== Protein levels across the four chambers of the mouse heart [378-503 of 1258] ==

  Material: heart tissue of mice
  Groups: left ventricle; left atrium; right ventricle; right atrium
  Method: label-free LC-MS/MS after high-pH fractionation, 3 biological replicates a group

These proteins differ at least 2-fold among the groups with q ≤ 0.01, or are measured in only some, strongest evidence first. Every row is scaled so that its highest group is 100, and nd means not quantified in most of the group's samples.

  Afg1l – AFG1-like ATPase; left ventricle = 92, left atrium = 43, right ventricle = 100, right atrium = 37
  Abr – Active breakpoint cluster region-related protein; left ventricle = 24, left atrium = 81, right ventricle = 39, right atrium = 100
  Cs – Citrate synthase, mitochondrial; left ventricle = 79, left atrium = 42, right ventricle = 100, right atrium = 36
  Mrm3 – rRNA methyltransferase 3, mitochondrial; left ventricle = 91, left atrium = 42, right ventricle = 100, right atrium = 27
  Nampt – Nicotinamide phosphoribosyltransferase; left ventricle = 100, left atrium = 34, right ventricle = 91, right atrium = 39
  Coq9 – Ubiquinone biosynthesis protein COQ9, mitochondrial; left ventricle = 75, left atrium = 40, right ventricle = 100, right atrium = 34
  Mybpc3 – myosin binding protein C, cardiac; left ventricle = 100, left atrium = 41, right ventricle = 92, right atrium = 42
  Mccc1 – Methylcrotonoyl-CoA carboxylase subunit alpha, mitochondrial; left ventricle = 94, left atrium = 43, right ventricle = 100, right atrium = 41
  Msrb2 – Methionine-R-sulfoxide reductase B2, mitochondrial; left ventricle = 95, left atrium = 38, right ventricle = 100, right atrium = 34
  Sdhb – Succinate dehydrogenase [ubiquinone] iron-sulfur subunit, mitochondrial; left ventricle = 100, left atrium = 40, right ventricle = 96, right atrium = 42
  Atp5me – ATP synthase F(0) complex subunit e, mitochondrial; left ventricle = 100, left atrium = 28, right ventricle = 79, right atrium = 26
  Cd300lg – CMRF35-like molecule 9; left ventricle = 100, left atrium = nd, right ventricle = 92, right atrium = 24
  Sf3b3 – Splicing factor 3B subunit 3; left ventricle = 29, left atrium = 94, right ventricle = 48, right atrium = 100
  Pex19 – Peroxisomal biogenesis factor 19; left ventricle = 100, left atrium = 40, right ventricle = 66, right atrium = 33
  Eef1akmt1 – N-6 adenine-specific DNA methyltransferase 2 (putative); left ventricle = 100, left atrium = 30, right ventricle = 93, right atrium = 45
  Ptk2b – PTK2 protein tyrosine kinase 2 beta; left ventricle = 28, left atrium = 76, right ventricle = 27, right atrium = 100
  Adh1 – Alcohol dehydrogenase 1; left ventricle = 25, left atrium = 40, right ventricle = 34, right atrium = 100
  Fmc1 – Protein FMC1 homolog; left ventricle = 89, left atrium = 30, right ventricle = 100, right atrium = 16
  Atp5pd – ATP synthase peripheral stalk subunit d, mitochondrial; left ventricle = 100, left atrium = 42, right ventricle = 97, right atrium = 34
  Rpl21 – Large ribosomal subunit protein eL21; left ventricle = 100, left atrium = 32, right ventricle = 61, right atrium = 35
  Arhgap31 – Rho GTPase-activating protein 31; left ventricle = 25, left atrium = 66, right ventricle = 37, right atrium = 100
  Phb2 – Prohibitin-2; left ventricle = 93, left atrium = 40, right ventricle = 100, right atrium = 35
  Mrm2 – rRNA methyltransferase 2, mitochondrial; left ventricle = 100, left atrium = 39, right ventricle = 85, right atrium = 28
  Plpbp – Pyridoxal phosphate homeostasis protein; left ventricle = 100, left atrium = 27, right ventricle = 93, right atrium = 46
  Ndufb9 – NADH dehydrogenase [ubiquinone] 1 beta subcomplex subunit 9; left ventricle = 53, left atrium = 25, right ventricle = 100, right atrium = 27
  Hsd17b12 – Very-long-chain 3-oxoacyl-CoA reductase; left ventricle = 28, left atrium = 84, right ventricle = 54, right atrium = 100
  Sdha – Succinate dehydrogenase [ubiquinone] flavoprotein subunit, mitochondrial; left ventricle = 90, left atrium = 43, right ventricle = 100, right atrium = 39
  Endog – Endonuclease G, mitochondrial; left ventricle = 100, left atrium = 35, right ventricle = 98, right atrium = 27
  Tgfbi – Transforming growth factor-beta-induced protein ig-h3; left ventricle = 28, left atrium = 64, right ventricle = 33, right atrium = 100
  Csrp3 – Cysteine and glycine-rich protein 3; left ventricle = 100, left atrium = 39, right ventricle = 81, right atrium = 40
  Mrpl47 – Large ribosomal subunit protein uL29m; left ventricle = 100, left atrium = 44, right ventricle = 68, right atrium = 32
  Numa1 – Nuclear mitotic apparatus protein 1; left ventricle = 49, left atrium = 100, right ventricle = 30, right atrium = 99
  Cnn1 – Calponin-1; left ventricle = 100, left atrium = 17, right ventricle = 32, right atrium = 19
  Mcee – Methylmalonyl-CoA epimerase, mitochondrial; left ventricle = 87, left atrium = 32, right ventricle = 100, right atrium = 34
  Ddost – Dolichyl-diphosphooligosaccharide--protein glycosyltransferase 48 kDa subunit; left ventricle = 27, left atrium = 100, right ventricle = 50, right atrium = 100
  Acadl – acyl-Coenzyme A dehydrogenase, long-chain; left ventricle = 84, left atrium = 40, right ventricle = 100, right atrium = 40
  Pip4k2c – Phosphatidylinositol 5-phosphate 4-kinase type-2 gamma; left ventricle = 30, left atrium = 100, right ventricle = 36, right atrium = 91
  Tomm70 – Mitochondrial import receptor subunit TOM70; left ventricle = 100, left atrium = 47, right ventricle = 98, right atrium = 36
  Ndufaf6 – NADH dehydrogenase (ubiquinone) complex I, assembly factor 6; left ventricle = 100, left atrium = 30, right ventricle = 93, right atrium = 23
  Timp3 – Metalloproteinase inhibitor 3; left ventricle = 19, left atrium = 45, right ventricle = 23, right atrium = 100
  Cox6b1 – Cytochrome c oxidase subunit 6B1; left ventricle = 72, left atrium = 35, right ventricle = 100, right atrium = 31
  Atp5pb – ATP synthase peripheral stalk subunit b, mitochondrial; left ventricle = 78, left atrium = 36, right ventricle = 100, right atrium = 33
  Hibch – 3-hydroxyisobutyryl-CoA hydrolase, mitochondrial; left ventricle = 100, left atrium = 40, right ventricle = 94, right atrium = 36
  Micos13 – MICOS complex subunit MIC13; left ventricle = 73, left atrium = 23, right ventricle = 100, right atrium = 21
  Ggh – Gamma-glutamyl hydrolase; left ventricle = 25, left atrium = 100, right ventricle = 33, right atrium = 71
  Htra1 – Serine protease HTRA1; left ventricle = 21, left atrium = 100, right ventricle = 24, right atrium = 58
  Phyh – Phytanoyl-CoA dioxygenase, peroxisomal; left ventricle = 95, left atrium = 40, right ventricle = 100, right atrium = 31
  Rabac1 – Prenylated Rab acceptor protein 1; left ventricle = 46, left atrium = 98, right ventricle = 28, right atrium = 100
  Gyg – glycogenin; left ventricle = 100, left atrium = 39, right ventricle = 58, right atrium = 30
  Sirt4 – NAD-dependent protein lipoamidase sirtuin-4, mitochondrial; left ventricle = 100, left atrium = 37, right ventricle = 83, right atrium = 29
  Ndufa8 – NADH dehydrogenase [ubiquinone] 1 alpha subcomplex subunit 8; left ventricle = 54, left atrium = 26, right ventricle = 100, right atrium = 24
  Synpo2 – synaptopodin 2; left ventricle = 23, left atrium = 83, right ventricle = 35, right atrium = 100
  Uqcrh – Cytochrome b-c1 complex subunit 6, mitochondrial; left ventricle = 64, left atrium = 27, right ventricle = 100, right atrium = 32
  Sco2 – Protein SCO2 homolog, mitochondrial; left ventricle = 75, left atrium = 34, right ventricle = 100, right atrium = 33
  Ckap4 – Cytoskeleton-associated protein 4; left ventricle = 31, left atrium = 100, right ventricle = 49, right atrium = 94
  Mtfp1 – Mitochondrial fission process protein 1; left ventricle = 70, left atrium = 39, right ventricle = 100, right atrium = 26
  Pfkfb1 – 6-phosphofructo-2-kinase/fructose-2,6-bisphosphatase 1; left ventricle = 37, left atrium = 24, right ventricle = 100, right atrium = nd
  Fah – Fumarylacetoacetase; left ventricle = 79, left atrium = 28, right ventricle = 100, right atrium = 22
  Jph2 – Junctophilin-2; left ventricle = 100, left atrium = 42, right ventricle = 97, right atrium = 37
  Mb – Myoglobin; left ventricle = 100, left atrium = 37, right ventricle = 93, right atrium = 52
  Tufm – Elongation factor Tu, mitochondrial; left ventricle = 99, left atrium = 44, right ventricle = 100, right atrium = 39
  Acsl1 – Long-chain-fatty-acid--CoA ligase 1; left ventricle = 65, left atrium = 45, right ventricle = 100, right atrium = 36
  Ehd4 – EH domain-containing protein 4; left ventricle = 37, left atrium = 100, right ventricle = 39, right atrium = 78
  Ddb1 – DNA damage-binding protein 1; left ventricle = 32, left atrium = 100, right ventricle = 90, right atrium = 97
  Eef1a1 – Elongation factor 1-alpha 1; left ventricle = 33, left atrium = 99, right ventricle = 35, right atrium = 100
  Sptb – spectrin beta, erythrocytic; left ventricle = 28, left atrium = 86, right ventricle = 28, right atrium = 100
  Gsn – Gelsolin; left ventricle = 33, left atrium = 77, right ventricle = 41, right atrium = 100
  Ndufb3 – NADH dehydrogenase [ubiquinone] 1 beta subcomplex subunit 3; left ventricle = 44, left atrium = 28, right ventricle = 100, right atrium = 30
  Syn2 – Synapsin-2; left ventricle = 25, left atrium = 38, right ventricle = 43, right atrium = 100
  Maob – Amine oxidase [flavin-containing] B; left ventricle = 38, left atrium = 100, right ventricle = 81, right atrium = 84
  Man2a1 – Alpha-mannosidase 2; left ventricle = nd, left atrium = 77, right ventricle = 21, right atrium = 100
  Ckm – creatine kinase, muscle; left ventricle = 100, left atrium = 38, right ventricle = 100, right atrium = 43
  Prkar2a – protein kinase, cAMP dependent regulatory, type II alpha; left ventricle = 100, left atrium = 34, right ventricle = 91, right atrium = 36
  Gstm5 – Glutathione S-transferase Mu 5; left ventricle = 35, left atrium = 73, right ventricle = 52, right atrium = 100
  Slc14a1 – Urea transporter 1; left ventricle = nd, left atrium = 24, right ventricle = 14, right atrium = 100
  Tigar – Fructose-2,6-bisphosphatase TIGAR; left ventricle = 100, left atrium = 35, right ventricle = 80, right atrium = 38
  Afg3l1 – Mitochondrial inner membrane m-AAA protease component AFG3L1; left ventricle = 100, left atrium = 25, right ventricle = 96, right atrium = 29
  Epb42 – Protein 4.2; left ventricle = 22, left atrium = 82, right ventricle = 33, right atrium = 100
  Mrpl22 – Large ribosomal subunit protein uL22m; left ventricle = 98, left atrium = 38, right ventricle = 100, right atrium = 35
  Usp24 – ubiquitin specific peptidase 24; left ventricle = 31, left atrium = 91, right ventricle = 50, right atrium = 100
  Msra – Mitochondrial peptide methionine sulfoxide reductase; left ventricle = 100, left atrium = 38, right ventricle = 81, right atrium = 36
  Lsm8 – U6 snRNA-associated Sm-like protein LSm8; left ventricle = 23, left atrium = 91, right ventricle = 51, right atrium = 100
  Cox5b – cytochrome c oxidase subunit Vb; left ventricle = 72, left atrium = 34, right ventricle = 100, right atrium = 35
  Mrpl40 – Large ribosomal subunit protein mL40; left ventricle = 100, left atrium = 39, right ventricle = 93, right atrium = 29
  Kgd4 – Alpha-ketoglutarate dehydrogenase component 4; left ventricle = 100, left atrium = 37, right ventricle = 70, right atrium = 33
  Fasn – Fatty acid synthase; left ventricle = 18, left atrium = 74, right ventricle = 32, right atrium = 100
  Uqcrb – ubiquinol-cytochrome c reductase binding protein; left ventricle = 60, left atrium = 31, right ventricle = 100, right atrium = 30
  Bckdhb – 2-oxoisovalerate dehydrogenase subunit beta, mitochondrial; left ventricle = 86, left atrium = 36, right ventricle = 100, right atrium = 31
  Mmaa – Methylmalonic aciduria type A homolog, mitochondrial; left ventricle = 100, left atrium = 29, right ventricle = 91, right atrium = 34
  Tcap – Telethonin; left ventricle = 45, left atrium = 100, right ventricle = 34, right atrium = 92
  Atp6v0a1 – V-type proton ATPase 116 kDa subunit a 1; left ventricle = 25, left atrium = 94, right ventricle = 63, right atrium = 100
  Sdf4 – 45 kDa calcium-binding protein; left ventricle = 33, left atrium = 73, right ventricle = 25, right atrium = 100
  Memo1 – mediator of cell motility 1; left ventricle = 100, left atrium = 36, right ventricle = 80, right atrium = 34
  Cacnb2 – Voltage-dependent L-type calcium channel subunit beta-2; left ventricle = 81, left atrium = 38, right ventricle = 100, right atrium = 32
  Sh3kbp1 – SH3 domain-containing kinase-binding protein 1; left ventricle = 100, left atrium = 35, right ventricle = 95, right atrium = 34
  Prpsap2 – Phosphoribosyl pyrophosphate synthase-associated protein 2; left ventricle = 27, left atrium = 100, right ventricle = 56, right atrium = 98
  Stab1 – stabilin 1; left ventricle = 37, left atrium = 100, right ventricle = 45, right atrium = 92
  Rtn4ip1 – reticulon 4 interacting protein 1; left ventricle = 83, left atrium = 43, right ventricle = 100, right atrium = 33
  Abhd11 – sn-1-specific diacylglycerol lipase ABHD11; left ventricle = 78, left atrium = 33, right ventricle = 100, right atrium = 35
  Tnfaip8 – tumor necrosis factor, alpha-induced protein 8; left ventricle = 100, left atrium = 31, right ventricle = 85, right atrium = 31
  Pgm3 – Phosphoacetylglucosamine mutase; left ventricle = 37, left atrium = 87, right ventricle = 44, right atrium = 100
  Idh2 – Isocitrate dehydrogenase [NADP], mitochondrial; left ventricle = 99, left atrium = 41, right ventricle = 100, right atrium = 44
  Raly – RNA-binding protein Raly; left ventricle = 41, left atrium = 88, right ventricle = 31, right atrium = 100
  Col6a2 – Collagen alpha-2(VI) chain; left ventricle = 29, left atrium = 83, right ventricle = 44, right atrium = 100
  Cpn2 – Carboxypeptidase N subunit 2; left ventricle = 29, left atrium = 82, right ventricle = 34, right atrium = 100
  Nudt5 – ADP-sugar pyrophosphatase; left ventricle = 100, left atrium = 29, right ventricle = 80, right atrium = 28
  Fabp4 – Fatty acid-binding protein, adipocyte; left ventricle = 74, left atrium = 29, right ventricle = 100, right atrium = 37
  Phkb – Phosphorylase b kinase regulatory subunit beta; left ventricle = 26, left atrium = 100, right ventricle = 41, right atrium = 85
  Tbc1d8b – TBC1 domain family member 8B; left ventricle = 26, left atrium = 99, right ventricle = 29, right atrium = 100
  Copa – Coatomer subunit alpha; left ventricle = 40, left atrium = 97, right ventricle = 55, right atrium = 100
  Tmod3 – Tropomodulin-3; left ventricle = 17, left atrium = 68, right ventricle = 41, right atrium = 100
  Adk – Adenosine kinase; left ventricle = 100, left atrium = 47, right ventricle = 86, right atrium = 39
  Hspe1 – 10 kDa heat shock protein, mitochondrial; left ventricle = 100, left atrium = 34, right ventricle = 86, right atrium = 35
  Ndufa12 – NADH dehydrogenase (ubiquinone) 1 alpha subcomplex, 12; left ventricle = 33, left atrium = 28, right ventricle = 100, right atrium = 26
  Metap1d – Methionine aminopeptidase 1D, mitochondrial; left ventricle = 78, left atrium = 40, right ventricle = 100, right atrium = 28
  Mrpl3 – Large ribosomal subunit protein uL3m; left ventricle = 100, left atrium = 40, right ventricle = 88, right atrium = 30
  Acaa1a/Acaa1b – 3-ketoacyl-CoA thiolase A, peroxisomal; left ventricle = 96, left atrium = 53, right ventricle = 100, right atrium = 37
  Hacd2 – Very-long-chain (3R)-3-hydroxyacyl-CoA dehydratase 2; left ventricle = 23, left atrium = 59, right ventricle = 38, right atrium = 100
  Nit2 – Omega-amidase NIT2; left ventricle = 100, left atrium = 42, right ventricle = 83, right atrium = 37
  Nudt4 – Diphosphoinositol polyphosphate phosphohydrolase 2; left ventricle = 22, left atrium = 100, right ventricle = 36, right atrium = 93
  Zmpste24 – CAAX prenyl protease 1 homolog; left ventricle = 31, left atrium = 100, right ventricle = 40, right atrium = 94
  Eno3 – Beta-enolase; left ventricle = 95, left atrium = 45, right ventricle = 100, right atrium = 40
  Pam16 – Mitochondrial import inner membrane translocase subunit TIM16; left ventricle = 100, left atrium = 36, right ventricle = 100, right atrium = 36
  Pptc7 – Protein phosphatase PTC7 homolog; left ventricle = 89, left atrium = 41, right ventricle = 100, right atrium = 35
  Nup155 – Nuclear pore complex protein Nup155; left ventricle = 36, left atrium = 95, right ventricle = 56, right atrium = 100
  Lims2 – LIM and senescent cell antigen-like-containing domain protein 2; left ventricle = 79, left atrium = 41, right ventricle = 100, right atrium = 34